# Phosphorylation sites in mouse 3T3-L1 adipocytes across five insulin-resistance models, with and without acute insulin [1-201 of 6439]

Mouse 3T3-L1 fibroblasts were differentiated into adipocytes in culture. Insulin resistance was then induced in five ways: chronic insulin exposure, the glucocorticoid dexamethasone, the inflammatory cytokine TNF, or two mitochondrial stressors given for 2 h, MitoParaquat (which generates superoxide inside mitochondria) and antimycin A (a complex III inhibitor). After serum starvation, control and treated cells received either 100 nM insulin or vehicle for 10 min. Phosphopeptides were enriched from whole-cell digests and measured by label-free mass spectrometry.

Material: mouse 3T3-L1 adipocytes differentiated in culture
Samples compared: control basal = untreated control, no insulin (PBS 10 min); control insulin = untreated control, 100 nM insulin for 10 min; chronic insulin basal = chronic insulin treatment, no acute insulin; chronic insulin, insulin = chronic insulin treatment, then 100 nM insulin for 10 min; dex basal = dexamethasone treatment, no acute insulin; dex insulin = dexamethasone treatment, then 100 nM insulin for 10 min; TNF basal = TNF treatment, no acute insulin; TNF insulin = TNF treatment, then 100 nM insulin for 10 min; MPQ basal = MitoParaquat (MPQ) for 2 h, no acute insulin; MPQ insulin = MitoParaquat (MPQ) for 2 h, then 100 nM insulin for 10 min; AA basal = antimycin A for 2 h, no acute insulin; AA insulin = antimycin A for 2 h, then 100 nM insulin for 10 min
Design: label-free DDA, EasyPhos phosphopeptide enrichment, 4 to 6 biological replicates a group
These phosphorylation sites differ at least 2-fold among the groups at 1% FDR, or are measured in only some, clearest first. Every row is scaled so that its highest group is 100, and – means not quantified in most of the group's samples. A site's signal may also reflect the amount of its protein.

gene	site	accession	control basal	control insulin	chronic insulin basal	chronic insulin, insulin	dex basal	dex insulin	TNF basal	TNF insulin	MPQ basal	MPQ insulin	AA basal	AA insulin
Rps6	S235	P62754	1	100	<1	19	3	87	<1	60	<1	76	<1	47
Mapk1	Y185	P63085	4	100	4	32	2	66	2	37	2	88	2	52
Mapk3	Y205	Q63844	4	100	4	29	2	57	3	40	3	77	3	56
Nfix	S265	P70257	8	100	2	11	4	67	6	50	7	81	7	56
Akt1s1	T247	Q9D1F4	3	39	2	25	4	100	3	63	2	64	2	38
Tpr	S2223	F6ZDS4	3	33	2	13	13	100	3	30	3	54	6	30
Pde3b	S421	Q61409	4	100	2	32	<1	49	–	46	3	90	2	76
Irs2	S362	P81122	7	80	4	36	14	100	3	56	5	67	2	48
Pdcd4	S457	Q61823	9	79	3	28	15	88	6	65	9	100	8	57
Pde3b	S474	Q61409	3	99	3	37	2	70	–	45	3	100	2	80
Pnpla2	S430	Q8BJ56	6	5	3	2	87	100	7	6	5	5	20	19
Adrb3	S383	P25962	100	97	37	36	1	2	25	29	93	76	79	83
Hdgfl2	S450	Q3UMU9	3	50	2	28	10	100	4	48	3	63	3	38
Tacc2	T521	Q9JJG0	<1	47	<1	21	<1	100	2	35	<1	60	<1	34
Ankle2	S820	Q6P1H6	7	100	5	18	4	88	6	62	5	76	4	52
Numa1	S1974	E9Q7G0	3	100	–	21	7	85	2	70	–	95	2	53
Rps6	S236	P62754	3	100	3	22	6	95	2	60	2	86	2	47
Raph1	S861	F2Z3U3	<1	100	<1	9	<1	94	<1	42	<1	100	<1	53
Tbc1d4	S595	Q8BYJ6	5	93	3	29	8	100	2	41	4	85	6	65
Rtp4	S179 and/or S181	Q9ER80	28	39	9	16	1	1	72	100	27	38	24	23
Gpat3	S68	Q8C0N2	6	6	2	1	8	5	2	4	5	5	92	100
Rps6	S240	P62754	2	100	3	23	6	100	2	82	2	78	2	52
Fam13a	S287	Q8BGI4	8	49	4	11	13	100	5	20	8	65	5	30
Acaca	S5	Q5SWU9	5	100	3	14	1	29	4	54	2	58	1	28
Pde3b	S536	Q61409	2	100	2	27	2	79	1	45	2	93	2	87
Spp1	S234	P10923	13	9	20	17	2	2	100	66	10	11	9	9
Tns1	S1054	E9Q0S6	7	92	5	22	18	100	5	47	6	83	6	50
Spp1	S231	P10923	13	9	20	17	2	2	100	64	11	11	9	9
Spp1	S228	P10923	13	10	21	17	2	2	100	65	11	11	10	9
Spag7	S219	Q7TNE3	4	84	3	6	4	73	5	49	5	100	8	70
Spp1	S61 and/or S62	P10923	13	10	21	18	3	3	100	78	13	13	12	11
Eef2	T57 and/or T59	P58252	10	15	1	2	100	13	15	17	6	8	81	57
Trarg1	S41	Q8C838	72	57	45	37	6	5	53	47	69	52	98	100
Vcam1	S166	P29533	6	6	6	7	3	2	100	91	7	7	8	7
Lpin1	S923	Q91ZP3	9	39	7	19	26	100	2	17	9	39	9	23
Afdn	S1795	Q9QZQ1	3	74	2	30	3	100	2	68	2	93	1	58
Plin3	S245	Q9DBG5	3	74	5	21	8	30	9	70	5	100	9	93
Ube2h	S3 and/or S5	P62257	12	93	16	94	6	38	12	71	14	100	10	56
Nelfa	T277	Q8BG30	5	78	2	15	9	100	5	58	4	89	11	54
Bcl2l11	S73	O54918	6	48	3	15	7	100	6	38	4	61	4	31
Glul	S343	P15105	8	8	5	5	92	100	6	5	7	7	6	7
Iws1	S667	Q8C1D8	5	75	5	71	10	100	7	88	5	100	7	62
Dab2ip	S995	Q3UHC7	9	100	6	12	4	35	10	49	8	75	9	51
Wnk4	S676	Q80UE6	5	38	3	9	6	100	9	24	6	33	6	22
Abhd15	S425	Q5F2F2	10	100	9	50	6	73	9	62	8	84	7	67
Arhgap35	S589	Q91YM2	6	100	3	7	2	29	5	55	5	68	15	59
Zbtb16	S307	Q3UQ17	9	11	5	5	86	100	7	7	8	8	7	9
Gga2	S418	Q6P5E6	6	100	–	14	–	85	3	47	3	89	1	44
Zc3h11a	S289	Q6NZF1	7	91	7	25	14	100	10	76	8	97	11	68
Pde3b	S296	Q61409	11	100	5	33	6	47	3	43	8	81	7	62
Eif4ebp2	T70	P70445	3	91	3	91	6	87	2	91	3	100	–	57
Ulk1	S614	O70405	3	100	1	20	2	82	2	43	2	94	3	60
Map1a	T2182	Q9QYR6	10	75	14	43	3	22	14	68	10	100	11	54
Irs1	Y608	P35569	13	83	22	42	6	64	2	28	14	100	16	88
Patl1	S179	Q3TC46	15	87	15	100	13	79	10	80	12	81	7	50
Lig1	S51	P37913	17	16	13	12	6	6	100	99	14	13	13	14
Secisbp2	S229	Q3U1C4	8	90	8	28	7	100	9	61	8	80	7	47
Pgrmc2	S98	Q80UU9	7	6	4	4	20	26	11	11	8	7	86	100
Tnks1bp1	S869	P58871	8	73	7	25	15	41	8	55	8	97	43	100
Patl1	S184	Q3TC46	14	88	15	100	12	79	11	80	12	81	6	50
Plekhm1	S433	Q7TSI1	1	100	–	3	–	32	<1	20	<1	76	<1	34
Sparcl1	S170	P70663	62	51	96	100	3	<1	47	37	85	64	63	54
Mast2	S149	Q60592	8	100	4	12	5	96	7	63	5	74	–	43
Cav1	Y14	P49817	10	31	8	17	25	100	7	3	10	44	10	28
Vmn1r210	S153	Q8R274	16	87	5	16	39	100	6	37	13	75	23	66
Riox1	S107	Q9JJF3	11	86	2	20	–	100	5	62	–	65	2	56
Phf2	S622	Q9WTU0	12	100	8	14	10	80	13	66	8	86	7	55
Fam13a	S322	Q8BGI4	12	45	11	49	29	100	5	19	13	66	7	38
Ppp1r12c	S411	Q3UMT1	10	89	7	26	9	96	11	65	9	100	9	55
Ndrg1	S330	Q62433	6	43	16	100	21	98	19	43	6	51	5	38
Amfr	S542	Q9R049	11	100	5	10	8	79	4	46	4	74	5	52
Acly	S455	Q91V92	11	100	9	40	9	48	4	49	9	85	19	83
Ulk1	S450	O70405	10	100	9	86	14	58	7	77	9	90	5	58
Mical3	S1216	Q8CJ19	14	99	10	21	13	83	14	69	12	100	12	60
Plekhf2	S226	Q91WB4	10	100	13	63	30	80	10	58	10	89	23	75
Tbc1d4	S348	Q8BYJ6	17	73	10	33	29	100	6	31	11	62	7	40
Cx3cl1	S262	O35188	24	18	25	24	5	4	100	97	15	14	15	12
Tbc1d5	S546	Q80XQ2	8	5	–	<1	82	47	7	4	9	8	100	73
Adrb3	S247	P25962	93	80	33	22	–	2	18	22	76	63	80	100
Wfs1	S11	P56695	11	100	7	12	4	50	6	49	6	69	7	49
Osbpl9	S329	A2A8Z1	9	3	<1	1	24	27	3	4	5	7	56	100
Cald1	T705	E9QA15	8	5	6	7	1	3	100	85	5	6	5	5
Psmf1	S189	Q8BHL8	14	100	10	24	9	99	12	56	10	88	8	51
Arhgap31	S765	A6X8Z5	28	24	31	31	8	7	100	79	25	21	24	20
Wfs1	S9	P56695	12	100	7	12	4	51	6	50	6	70	7	50
Nfia	S396	Q02780	9	71	2	10	16	100	3	19	7	70	9	44
Nfia	S303	Q02780	8	100	5	12	9	63	8	45	6	76	12	53
Foxo1	S316	Q9R1E0	–	41	9	67	10	100	3	40	3	52	–	40
Zc3h14	S309	Q8BJ05	11	87	8	15	13	84	13	65	9	100	16	69
Irs1	S265	P35569	29	100	7	27	3	39	8	49	24	92	16	76
Rhbdf2	S298	Q80WQ6	6	100	3	13	4	58	8	98	3	79	4	44
Ccar2	S124	Q8VDP4	7	80	5	9	6	100	12	40	7	67	8	45
Wbp11	S600	Q923D5	10	91	6	9	9	92	10	54	9	100	11	70
Tnks1bp1	T1025	P58871	2	100	4	7	–	71	7	46	2	96	3	63
Prkaa1	S496	Q5EG47	12	100	10	35	23	72	9	66	12	81	27	92
Tcea1	S96	P10711	63	5	100	23	56	11	74	9	73	7	82	26
Tlr9	S423	Q9EQU3	6	79	–	26	15	94	5	60	10	100	3	56
Pdcd4	S76	Q61823	2	79	5	26	5	73	2	54	4	100	3	48
Marcks	T143	P26645	61	48	55	63	8	7	100	79	80	78	98	80
Bltp3a	S430	B2KF50	2	84	–	25	–	69	–	58	–	100	2	82
Mapk3	T208	Q63844	2	100	–	6	–	88	–	51	–	79	–	57
Atf7	T326	Q8R0S1	4	73	–	13	9	100	6	62	4	96	9	59
Mapk3	T203	Q63844	2	100	–	7	1	88	–	51	2	79	–	57
Mrtfb	S66	P59759	2	83	–	22	–	100	3	58	–	88	–	50
Mtx3	S311	D3YTP3	10	68	12	19	27	100	8	36	9	52	15	35
Mindy1	S103	Q76LS9	7	100	7	24	9	85	8	44	7	84	7	48
Cdkn2aip	S124	Q8BI72	7	100	2	7	8	97	5	56	5	82	8	74
Scrib	S1287	Q80U72	12	100	14	23	9	78	11	55	8	77	9	49
Mtfr1l	S38	Q9CWE0	15	10	9	7	100	70	14	9	20	14	43	41
Cobll1	S770	Q3UMF0	9	60	11	20	19	100	11	36	7	54	9	31
Mtss2	Y567	Q6P9S0	8	99	6	34	–	37	9	83	8	100	7	61
Ehbp1l1	S1460	Q99MS7	9	87	7	21	9	27	6	58	9	100	18	80
Crtc2	S612	Q3U182	12	9	13	11	50	37	16	13	12	12	100	80
Clcc1	S429 and/or S433	Q99LI2	6	78	4	15	6	100	7	43	4	64	4	35
Ppp1r7	S45 and/or S48	Q3UM45	6	6	12	10	30	35	8	6	7	6	91	100
Sgta	S307	Q8BJU0	11	84	15	45	26	100	12	58	13	96	18	58
Cebpd	S10	Q00322	7	8	5	7	100	88	6	6	6	7	7	6
Synpo	S227 and/or S230	Q8CC35	45	41	64	66	7	5	100	90	43	44	49	45
Flnc	S2234	Q8VHX6	17	97	12	64	12	81	12	94	14	98	13	100
Sik2	S545	Q8CFH6	9	57	–	16	4	100	6	30	9	69	6	23
Gab2	S211	Q9Z1S8	12	62	24	86	30	100	12	54	11	60	12	48
Acad9	S478	Q8JZN5	13	6	–	4	100	69	16	8	11	5	6	5
Etv6	T165	P97360	7	41	12	16	8	100	19	47	3	41	5	25
Larp1	T759	Q6ZQ58	23	49	21	56	48	100	17	27	16	38	2	8
Stim1	S257	P70302	10	9	10	9	70	100	13	14	8	9	92	98
Irs1	S526	P35569	25	95	9	17	5	–	16	55	26	100	21	63
Lrpap1	S53	P55302	78	63	86	87	6	3	55	51	86	86	100	92
Pcdhgc3	S769	Q91XX1	85	53	89	93	11	11	69	46	87	63	100	82
Vps13c	S736	Q8BX70	7	6	2	–	20	28	3	3	6	5	78	100
Zfp36l2	S127	P23949	11	42	22	100	17	71	17	84	9	49	9	42
Dbndd2	S117	Q9CRD4	4	50	5	58	5	26	8	100	–	70	5	42
Marcks	S27	P26645	19	18	18	24	4	4	100	75	18	18	19	18
Maf1	S75	Q9D0U6	6	76	4	55	15	100	5	70	9	69	–	41
Phka2	S735	Q8BWJ3	5	100	–	14	–	85	–	41	–	75	4	50
Pnn	S96	O35691	11	82	7	18	18	97	12	73	12	100	17	75
Dennd4c	S987	A6H8H2	11	10	3	3	59	37	11	12	9	12	96	100
Tom1	S376	O88746	10	74	10	25	31	97	18	80	11	100	28	75
Micall2	S150	Q3TN34	28	26	46	47	9	9	100	93	27	25	26	26
Sh3d19	S274	Q91X43	17	100	17	48	6	46	28	98	12	88	19	61
Ahnak	S42	E9Q616	9	84	10	57	6	50	19	84	9	100	8	48
Tnks1bp1	S1022	P58871	7	84	10	28	6	66	8	48	7	100	6	48
Rragc	S381	Q99K70	4	–	–	–	23	22	4	4	3	3	100	94
Mrtfa	S41	Q8K4J6	7	61	–	26	6	100	8	51	7	67	7	49
Pcbp2	S268	Q61990	16	100	15	79	16	70	14	75	14	87	10	57
Ahnak	S4890	E9Q616	15	88	17	60	9	81	19	88	13	100	12	67
Gsk3a	S21	Q2NL51	13	100	12	37	21	96	7	63	13	90	11	84
Col1a1	S1236	P11087	60	71	100	95	7	7	38	29	77	68	68	67
Znf106	S470	O88466	–	71	–	–	6	100	2	28	–	67	–	34
Acacb	S1332	E9Q4Z2	13	13	4	4	39	46	7	9	10	11	91	100
Hdgf	S107	P51859	6	70	2	8	9	100	6	53	5	80	7	57
Ranbp3	S58	Q9CT10	18	92	18	100	23	98	17	92	16	100	25	75
Irs1	S522	P35569	26	100	11	20	4	29	17	51	26	96	22	64
Plekhg3	S1129	Q4VAC9	8	100	6	20	6	76	21	96	8	93	9	53
Rbms2	T38	Q8VC70	25	14	32	38	100	89	22	12	25	19	15	8
Trim28	S473	Q62318	16	50	13	14	19	49	19	36	13	42	58	100
Cep170	S1150	Q6A065	11	65	13	54	14	77	15	73	13	100	11	70
Cd44	S742	P15379	13	10	19	21	7	6	100	82	14	12	14	12
Pgrmc1	T74	O55022	–	–	–	–	21	20	–	2	2	–	100	90
Ldb3	S179	Q9JKS4	48	100	56	72	12	27	63	99	43	85	36	55
Wdr33	S1213	Q8K4P0	<1	100	<1	3	–	84	–	40	–	72	3	71
Dbn1	S142	Q9QXS6	43	36	49	53	12	9	100	82	51	50	58	50
Pcdh7	S989	A0A0A6YY83	21	18	25	29	7	7	100	95	25	25	25	24
Timm50	S341	Q9D880	11	66	12	54	14	83	16	76	13	100	10	71
Tbc1d4	S761	Q8BYJ6	2	94	–	28	21	100	–	36	<1	72	3	18
Ncbp1	S22	Q3UYV9	13	100	3	15	11	66	–	53	7	73	–	48
Zbtb16	T282	Q3UQ17	12	12	5	4	80	100	7	7	8	9	7	9
Hnrnpa1	S199	P49312	11	89	29	51	26	100	17	90	9	80	8	54
Adipor2	T14	Q8BQS5	20	17	96	100	4	4	5	5	19	15	14	15
Cavin1	S173 and/or S177	O54724	21	18	6	5	100	82	20	16	23	19	22	22
Dennd4c	S1221	A6H8H2	7	100	–	16	4	78	4	52	–	81	6	56
Phf3	S658	B2RQG2	7	73	–	22	7	100	4	38	4	74	9	30
Eif4ebp1	S64	Q60876	15	64	15	100	10	29	8	38	17	78	9	47
Ifitm3	Y20	Q9CQW9	22	21	26	37	8	14	85	100	21	23	19	20
Cep170b	S653	Q80U49	20	89	19	69	18	100	26	90	19	98	16	58
Phldb1	S431	Q6PDH0	9	45	6	10	56	100	14	34	8	54	21	45
Acbd5	S233	Q5XG73	–	9	–	13	40	25	–	9	4	12	100	84
H2ax	S137 and/or S140	P27661	46	58	9	8	23	22	78	100	47	67	28	27
Dlc1	S406	Q9R0Z9	11	38	9	22	67	100	–	33	8	37	13	31
Pfkfb3	S507	A7UAK5	9	100	–	1	–	45	1	47	7	73	6	93
Washc2	T833	Q6PGL7	7	65	–	8	6	100	10	46	6	75	5	47
Rreb1	S175	Q3UH06	26	99	17	20	46	100	20	59	23	90	30	72
Tbc1d4	S577	Q8BYJ6	17	79	8	41	16	100	5	38	11	70	6	50
Gorasp2	S418	Q99JX3	6	76	6	24	7	100	10	46	7	73	6	42
Ltbp2	S491	O08999	28	23	25	23	11	9	96	100	32	31	33	31
Tpd52l2	S12	Q9CYZ2	18	83	25	60	6	41	33	100	16	89	17	48
Synm	S599	Q70IV5	2	5	3	4	31	100	13	16	3	6	–	4
Sipa1l2	S1461	Q80TE4	25	92	33	76	13	50	29	63	21	100	16	57
Stmn1	S16	P54227	15	24	15	32	5	11	44	100	10	22	8	17
Arhgef12	S341	Q8R4H2	16	100	15	46	15	73	15	76	15	88	13	53
Plin1	S492	Q8CGN5	57	51	24	8	100	68	36	29	64	57	27	42
Fam241a	S38	Q9CZL2	82	100	69	72	8	30	33	49	78	96	69	81
Lnpk	S194	Q7TQ95	5	100	–	11	–	75	–	42	–	74	–	45
Tnks1bp1	S1024	P58871	4	100	3	22	17	72	9	42	5	98	4	57
Epb41l1	S510	Q9Z2H5	15	11	9	6	42	24	11	7	9	9	90	100
Enox1	S403	Q8BHR2	92	91	70	72	–	7	60	53	93	100	90	92
Irs1	Y935	P35569	–	72	–	44	–	89	–	15	4	100	–	74
Larp1b	S184	F6U5V1	9	85	10	22	9	100	9	45	9	80	6	46
Hspa12b	S276	Q9CZJ2	21	100	13	35	7	20	10	54	14	92	12	73
Gigyf2	S26	Q6Y7W8	9	80	11	42	8	100	10	39	9	67	6	29
Slc9a1	S707	Q61165	12	100	4	20	8	67	6	67	8	94	9	56
Senp7	S47	Q8BUH8	6	100	–	6	–	95	–	57	–	87	2	45

Canonical insulin-responsive sites such as ribosomal protein S6 S235/S236/S240, the activation-loop tyrosines of ERK1/2 and several Pde3b sites are at or near their highest level in insulin-stimulated control cells. Their insulin response is much weaker after chronic insulin, where S6 S235 reaches about a fifth of the control insulin level. Some sites track a single model: the lipase ATGL (Pnpla2) S430 is highest in dexamethasone-treated cells, and several osteopontin (Spp1) sites are highest in TNF-treated cells.